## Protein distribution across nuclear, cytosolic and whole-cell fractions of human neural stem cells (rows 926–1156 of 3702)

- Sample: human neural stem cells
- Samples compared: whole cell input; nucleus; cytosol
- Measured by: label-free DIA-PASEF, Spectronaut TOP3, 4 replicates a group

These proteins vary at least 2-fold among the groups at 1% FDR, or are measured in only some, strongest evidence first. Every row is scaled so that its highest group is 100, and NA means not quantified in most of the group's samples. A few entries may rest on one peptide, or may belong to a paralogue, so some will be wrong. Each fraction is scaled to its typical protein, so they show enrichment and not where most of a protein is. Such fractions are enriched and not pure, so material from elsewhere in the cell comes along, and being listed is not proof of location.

Gene name	Protein name	whole cell input	nucleus	cytosol
PSMD12	26S proteasome non-ATPase regulatory subunit 12	82	25	100
HGH1	Protein HGH1 homolog	82	27	100
GLMN	Glomulin	89	22	100
TSC22D2	TSC22 domain family protein 2	67	25	100
RNF169	E3 ubiquitin-protein ligase RNF169	36	100	24
MFAP2	Microfibrillar-associated protein 2	10	100	13
FASN	Fatty acid synthase	91	23	100
HADH	Hydroxyacyl-coenzyme A dehydrogenase, mitochondrial	100	20	97
TEAD4	Transcriptional enhancer factor TEF-3	42	100	13
TADA2B	Transcriptional adapter 2-beta	34	100	27
RCC1	Regulator of chromosome condensation	30	100	23
TESC	Calcineurin B homologous protein 3	29	100	27
ILF2	Interleukin enhancer-binding factor 2	30	100	31
DFFA	DNA fragmentation factor subunit alpha	83	22	100
THADA	tRNA (32-2'-O)-methyltransferase regulator THADA	83	24	100
ANAPC1	Anaphase-promoting complex subunit 1	29	100	23
QRSL1	Glutamyl-tRNA(Gln) amidotransferase subunit A, mitochondrial	86	27	100
UBA6	Ubiquitin-like modifier-activating enzyme 6	86	21	100
PDS5A	Sister chromatid cohesion protein PDS5 homolog A	39	100	29
CAND2	Cullin-associated NEDD8-dissociated protein 2	84	24	100
TLR3	Toll-like receptor 3	22	100	20
CERT1	Ceramide transfer protein	86	22	100
PPIE	Peptidyl-prolyl cis-trans isomerase E	31	100	31
EDC4	Enhancer of mRNA-decapping protein 4	85	23	100
KIDINS220	Kinase D-interacting substrate of 220 kDa	38	100	21
XRCC6	X-ray repair cross-complementing protein 6	32	100	29
PINLYP	phospholipase A2 inhibitor and Ly6/PLAUR domain-containing protein	38	100	26
G6PD	Glucose-6-phosphate 1-dehydrogenase	85	22	100
CDC34	Ubiquitin-conjugating enzyme E2 R1	81	25	100
TYMS	Thymidylate synthase	71	19	100
PCK2	Phosphoenolpyruvate carboxykinase [GTP], mitochondrial	84	22	100
SRSF1	Serine/arginine-rich splicing factor 1	37	100	28
MYG1	MYG1 exonuclease	73	17	100
PYGO2	Pygopus homolog 2	74	17	100
ARMT1	Damage-control phosphatase ARMT1	89	22	100
PFKM	ATP-dependent 6-phosphofructokinase, muscle type	85	22	100
HEBP2	Heme-binding protein 2	83	23	100
SCAF11	Protein SCAF11	35	100	16
OPA1	Dynamin-like GTPase OPA1, mitochondrial	87	28	100
XPO5	Exportin-5	91	23	100
ACAP2	Arf-GAP with coiled-coil, ANK repeat and PH domain-containing protein 2	95	23	100
AKAP12	A-kinase anchor protein 12	90	22	100
RAD54L	DNA repair and recombination protein RAD54-like	32	100	22
TK1	Thymidine kinase, cytosolic	67	25	100
NIT1	Deaminated glutathione amidase	78	21	100
RECQL	ATP-dependent DNA helicase Q1	28	100	27
FAM114A2	Protein FAM114A2	90	22	100
RRM2	Ribonucleoside-diphosphate reductase subunit M2	87	21	100
GAMT	Guanidinoacetate N-methyltransferase	83	23	100
RBM12B	RNA-binding protein 12B	24	100	21
GALNT10	Polypeptide N-acetylgalactosaminyltransferase 10	58	12	100
DCK	Deoxycytidine kinase	76	22	100
CKAP2	Cytoskeleton-associated protein 2	46	100	29
SNRNP40	U5 small nuclear ribonucleoprotein 40 kDa protein	34	100	30
STAT5B	Signal transducer and activator of transcription 5B	75	26	100
PAICS	Bifunctional phosphoribosylaminoimidazole carboxylase/phosphoribosylaminoimidazole succinocarboxamide synthetase	82	21	100
AKR7A2	Aflatoxin B1 aldehyde reductase member 2	83	19	100
PGM2	Phosphopentomutase	92	19	100
PKM	Pyruvate kinase PKM	88	22	100
REXO2	Oligoribonuclease, mitochondrial	78	19	100
TRMT10C	tRNA methyltransferase 10 homolog C	92	30	100
SEC31A	Protein transport protein Sec31A	88	23	100
GANAB	Neutral alpha-glucosidase AB	84	24	100
RNF150	RING finger protein 150	29	100	24
ALDH1B1	Aldehyde dehydrogenase X, mitochondrial	82	23	100
PSMB5	Proteasome subunit beta type-5	84	22	100
ITPA	Inosine triphosphate pyrophosphatase	100	21	100
RABGGTA	Geranylgeranyl transferase type-2 subunit alpha	84	26	100
PAPSS1	Bifunctional 3'-phosphoadenosine 5'-phosphosulfate synthase 1	96	22	100
E2F7	Transcription factor E2F7	84	22	100
TUBB4B	Tubulin beta-4B chain	85	28	100
ATXN10	Ataxin-10	89	27	100
NAMPT	Nicotinamide phosphoribosyltransferase	100	20	100
KYAT3	Kynurenine--oxoglutarate transaminase 3	97	23	100
PHF19	PHD finger protein 19	58	100	18
PSMF1	Proteasome inhibitor PI31 subunit	100	17	97
JADE3	Protein Jade-3	17	100	21
PGP	Glycerol-3-phosphate phosphatase	81	19	100
LAGE3	EKC/KEOPS complex subunit LAGE3	64	14	100
MTAP	S-methyl-5'-thioadenosine phosphorylase	81	18	100
CAP2	Adenylyl cyclase-associated protein 2	69	22	100
LUZP1	Leucine zipper protein 1	34	100	25
GFUS	GDP-L-fucose synthase	82	22	100
UBR5	E3 ubiquitin-protein ligase UBR5	82	28	100
NIT2	Omega-amidase NIT2	81	19	100
APRT	Adenine phosphoribosyltransferase	90	21	100
SYAP1	Synapse-associated protein 1	82	21	100
IDH3B	Isocitrate dehydrogenase [NAD] subunit beta, mitochondrial	84	26	100
HRH4	Histamine H4 receptor	61	26	100
NOP2	28S rRNA (cytosine(4447)-C(5))-methyltransferase	29	100	27
AASS	Alpha-aminoadipic semialdehyde synthase, mitochondrial	88	23	100
MMS19	MMS19 nucleotide excision repair protein homolog	85	30	100
VARS1	Valine--tRNA ligase	88	28	100
TRAP1	Heat shock protein 75 kDa, mitochondrial	90	23	100
L2HGDH	L-2-hydroxyglutarate dehydrogenase, mitochondrial	85	26	100
PSMC2	26S proteasome regulatory subunit 7	84	28	100
CPT2	Carnitine O-palmitoyltransferase 2, mitochondrial	90	23	100
NKAPD1	Uncharacterized protein NKAPD1	51	100	26
RFXANK	DNA-binding protein RFXANK	32	100	25
APPL1	DCC-interacting protein 13-alpha	79	23	100
RNF168	E3 ubiquitin-protein ligase RNF168	41	100	26
TIGD4	Tigger transposable element-derived protein 4	34	100	21
PLCG1	1-phosphatidylinositol 4,5-bisphosphate phosphodiesterase gamma-1	81	23	100
LYRM7	Complex III assembly factor LYRM7	74	22	100
BCL9	B-cell CLL/lymphoma 9 protein	63	14	100
SIX3	Homeobox protein SIX3	29	100	12
PHF12	PHD finger protein 12	23	100	19
UBE2C	Ubiquitin-conjugating enzyme E2 C	79	21	100
KLF13	Krueppel-like factor 13	41	100	23
GBE1	1,4-alpha-glucan-branching enzyme	82	21	100
LGSN	Lengsin	89	21	100
STIP1	Stress-induced-phosphoprotein 1	98	22	100
IARS2	Isoleucine--tRNA ligase, mitochondrial	81	25	100
PSMD13	26S proteasome non-ATPase regulatory subunit 13	83	25	100
MLST8	Target of rapamycin complex subunit LST8	78	26	100
MSH3	DNA mismatch repair protein Msh3	37	100	29
NUDT9	ADP-ribose pyrophosphatase, mitochondrial	83	24	100
XPNPEP1	Xaa-Pro aminopeptidase 1	93	24	100
PPM1F	Protein phosphatase 1F	78	22	100
PRPS2	Ribose-phosphate pyrophosphokinase 2	83	21	100
METAP1	Methionine aminopeptidase 1	36	100	31
DDX27	Probable ATP-dependent RNA helicase DDX27	25	100	19
ADSS2	Adenylosuccinate synthetase isozyme 2	90	22	100
LARS2	Leucine--tRNA ligase, mitochondrial	89	25	100
SUCLG2	Succinate--CoA ligase [GDP-forming] subunit beta, mitochondrial	85	20	100
VPS29	Vacuolar protein sorting-associated protein 29	78	26	100
GINS3	DNA replication complex GINS protein PSF3	80	20	100
PSMB4	Proteasome subunit beta type-4	83	21	100
RBBP6	E3 ubiquitin-protein ligase RBBP6	35	100	27
TET1	Methylcytosine dioxygenase TET1	22	100	15
AURKB	Aurora kinase B	21	100	17
DDX17	Probable ATP-dependent RNA helicase DDX17	28	100	29
IVD	Isovaleryl-CoA dehydrogenase, mitochondrial	89	22	100
BCAS2	Pre-mRNA-splicing factor SPF27	37	100	30
GALE	UDP-glucose 4-epimerase	80	24	100
SAE1	SUMO-activating enzyme subunit 1	90	22	100
SORD	Sorbitol dehydrogenase	82	20	100
GCA	Grancalcin	88	23	100
ASPSCR1	Tether containing UBX domain for GLUT4	75	23	100
DNPEP	Aspartyl aminopeptidase	78	19	100
ST3GAL1	CMP-N-acetylneuraminate-beta-galactosamide-alpha-2,3-sialyltransferase 1	NA	100	15
DNAJC17	DnaJ homolog subfamily C member 17	35	100	31
XPO6	Exportin-6	75	22	100
UBA2	SUMO-activating enzyme subunit 2	89	21	100
MASTL	Serine/threonine-protein kinase greatwall	78	30	100
JAM2	Junctional adhesion molecule B	36	100	18
RNPEP	Aminopeptidase B	81	21	100
LIN37	Protein lin-37 homolog	37	100	22
HPRT1	Hypoxanthine-guanine phosphoribosyltransferase	88	21	100
NFYA	Nuclear transcription factor Y subunit alpha	35	100	24
SAMHD1	Deoxynucleoside triphosphate triphosphohydrolase SAMHD1	82	23	100
HOOK3	Protein Hook homolog 3	92	29	100
VAT1L	Synaptic vesicle membrane protein VAT-1 homolog-like	88	18	100
ZBTB48	Zinc finger and BTB domain-containing protein 48	22	100	18
APOBEC3C	DNA dC->dU-editing enzyme APOBEC-3C	30	100	27
LAMA1	Laminin subunit alpha-1	28	100	27
UBE2L6	Ubiquitin/ISG15-conjugating enzyme E2 L6	88	22	100
SLTM	SAFB-like transcription modulator	18	100	24
PRPF19	Pre-mRNA-processing factor 19	31	100	32
PPHLN1	Periphilin-1	44	100	21
DDX42	ATP-dependent RNA helicase DDX42	33	100	24
INTS13	Integrator complex subunit 13	40	100	26
E4F1	Transcription factor E4F1	36	100	23
TXNRD1	Thioredoxin reductase 1, cytoplasmic	91	19	100
API5	Apoptosis inhibitor 5	38	100	26
PAFAH1B3	Platelet-activating factor acetylhydrolase IB subunit alpha1	94	21	100
POM121C	Nuclear envelope pore membrane protein POM 121C	49	100	28
PYGL	Glycogen phosphorylase, liver form	86	24	100
TEX2	Testis-expressed protein 2	22	100	19
PRCC	Proline-rich protein PRCC	34	100	23
BCORL1	BCL-6 corepressor-like protein 1	20	100	17
MCM4	DNA replication licensing factor MCM4	84	26	100
USP5	Ubiquitin carboxyl-terminal hydrolase 5	90	21	100
PSMD10	26S proteasome non-ATPase regulatory subunit 10	90	20	100
TRIP13	Pachytene checkpoint protein 2 homolog	88	24	100
ARMC6	Armadillo repeat-containing protein 6	81	23	100
FKBP4	Peptidyl-prolyl cis-trans isomerase FKBP4	88	21	100
IDH3A	Isocitrate dehydrogenase [NAD] subunit alpha, mitochondrial	84	28	100
AIMP1	Aminoacyl tRNA synthase complex-interacting multifunctional protein 1	79	32	100
FBXO28	F-box only protein 28	34	100	24
BCAT1	Branched-chain-amino-acid aminotransferase, cytosolic	94	21	100
MPST	3-mercaptopyruvate sulfurtransferase	83	24	100
USP39	Ubiquitin carboxyl-terminal hydrolase 39	39	100	31
APEH	Acylamino-acid-releasing enzyme	89	20	100
OTULIN	Ubiquitin thioesterase otulin	85	27	100
PEPD	Xaa-Pro dipeptidase	93	19	100
ECPAS	Proteasome adapter and scaffold protein ECM29	85	19	100
UBE2R2	Ubiquitin-conjugating enzyme E2 R2	76	24	100
SP2	Transcription factor Sp2	29	100	18
IVNS1ABP	Influenza virus NS1A-binding protein	79	24	100
ABRAXAS2	BRISC complex subunit Abraxas 2	86	22	100
GALK1	Galactokinase	82	24	100
SCP2	Sterol carrier protein 2	86	24	100
PIK3C3	Phosphatidylinositol 3-kinase catalytic subunit type 3	72	29	100
DNAAF5	Dynein axonemal assembly factor 5	81	23	100
BZW1	eIF5-mimic protein 2	86	26	100
AACS	Acetoacetyl-CoA synthetase	90	23	100
RGL2	Ral guanine nucleotide dissociation stimulator-like 2	84	26	100
PTAR1	Protein prenyltransferase alpha subunit repeat-containing protein 1	81	24	100
ATIC	Bifunctional purine biosynthesis protein ATIC	88	22	100
PTRHD1	Putative peptidyl-tRNA hydrolase PTRHD1	82	24	100
PSMD5	26S proteasome non-ATPase regulatory subunit 5	88	21	100
ALKBH5	RNA demethylase ALKBH5	44	100	27
MRPL28	Large ribosomal subunit protein bL28m	32	100	28
GMPPB	Mannose-1-phosphate guanylyltransferase catalytic subunit beta	87	22	100
PSMD14	26S proteasome non-ATPase regulatory subunit 14	79	27	100
GSTCD	Glutathione S-transferase C-terminal domain-containing protein	93	25	100
NSMCE3	Non-structural maintenance of chromosomes element 3 homolog	32	100	27
PNPO	Pyridoxine-5'-phosphate oxidase	92	25	100
RPL7L1	Ribosomal protein uL30-like	24	100	24
DTNBP1	Dysbindin	78	23	100
GALT	Galactose-1-phosphate uridylyltransferase	95	22	100
DDX39B	Spliceosome RNA helicase DDX39B	33	100	28
USP9X	Ubiquitin carboxyl-terminal hydrolase 9X	76	25	100
PSMC3	26S proteasome regulatory subunit 6A	89	29	100
UMPS	Uridine 5'-monophosphate synthase	92	24	100
TSNAX	Translin-associated protein X	85	24	100
METTL1	tRNA (guanine-N(7)-)-methyltransferase	75	21	100
AMPD2	AMP deaminase 2	78	27	100
PFDN1	Prefoldin subunit 1	62	24	100
GMPR2	GMP reductase 2	81	22	100
NRDC	Nardilysin	89	23	100
ACO1	Cytoplasmic aconitate hydratase	78	22	100
ZFAND1	AN1-type zinc finger protein 1	90	24	100
TRMT1	tRNA (guanine(26)-N(2))-dimethyltransferase	72	24	100
TRIP12	E3 ubiquitin-protein ligase TRIP12	25	100	21
LRRC8B	Volume-regulated anion channel subunit LRRC8B	41	100	29
DIDO1	Death-inducer obliterator 1	34	100	25
CEP68	Centrosomal protein of 68 kDa	21	100	47
BANF1	Barrier-to-autointegration factor	13	100	15
PFN2	Profilin-2	85	23	100